# Proteome of wild-type and PA200 (PSME4) knockout A549 and H1299 human lung cancer cells

PA200, encoded by PSME4, is a proteasome activator that caps the 20S catalytic core and opens its gate. It can bind both the standard proteasome and the immunoproteasome, whose catalytic subunits PSMB8, PSMB9 and PSMB10 shape antigen processing. Whole-cell lysates of two non-small cell lung cancer lines, A549 and H1299, were compared as wild-type cells and as CRISPR-Cas9 lines lacking PA200.

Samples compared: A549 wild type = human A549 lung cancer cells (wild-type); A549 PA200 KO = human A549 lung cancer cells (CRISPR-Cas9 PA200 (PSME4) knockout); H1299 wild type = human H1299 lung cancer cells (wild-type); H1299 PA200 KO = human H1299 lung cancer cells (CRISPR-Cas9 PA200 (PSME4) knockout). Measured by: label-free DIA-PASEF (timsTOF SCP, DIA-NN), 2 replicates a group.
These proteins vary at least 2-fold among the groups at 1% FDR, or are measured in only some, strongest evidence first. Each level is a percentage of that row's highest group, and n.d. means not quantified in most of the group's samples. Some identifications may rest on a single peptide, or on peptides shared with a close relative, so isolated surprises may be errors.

ALDH1A1 (Aldehyde dehydrogenase 1A1): A549 wild type = 85, A549 PA200 KO = 100, H1299 wild type = <1, H1299 PA200 KO = <1; AKR1B10 (Aldo-keto reductase family 1 member B10): A549 wild type = 77, A549 PA200 KO = 100, H1299 wild type = <1, H1299 PA200 KO = <1; ALDH3A1 (Aldehyde dehydrogenase, dimeric NADP-preferring): A549 wild type = 68, A549 PA200 KO = 100, H1299 wild type = 1, H1299 PA200 KO = 1; POLD3 (DNA polymerase delta subunit 3): A549 wild type = 82, A549 PA200 KO = 100, H1299 wild type = 2, H1299 PA200 KO = 3; FHL1 (Four and a half LIM domains protein 1): A549 wild type = 10, A549 PA200 KO = 2, H1299 wild type = 63, H1299 PA200 KO = 100; ALDH2 (Aldehyde dehydrogenase, mitochondrial): A549 wild type = 54, A549 PA200 KO = 100, H1299 wild type = 3, H1299 PA200 KO = 4; ACAD11 (Acyl-CoA dehydrogenase family member 11): A549 wild type = 100, A549 PA200 KO = 7, H1299 wild type = 5, H1299 PA200 KO = 6.

The proteins that differ most separate the two cell lines rather than knockout from wild type. Detoxifying enzymes such as ALDH1A1, ALDH3A1, ALDH2 and AKR1B10 are high in both A549 groups and nearly undetectable in H1299, in line with the strong antioxidant-response programme known in A549, while FHL1 is largely an H1299 protein. Knockout lines are separately derived clones, so a difference confined to one line's wild type, such as ACAD11 in A549, may reflect clonal variation.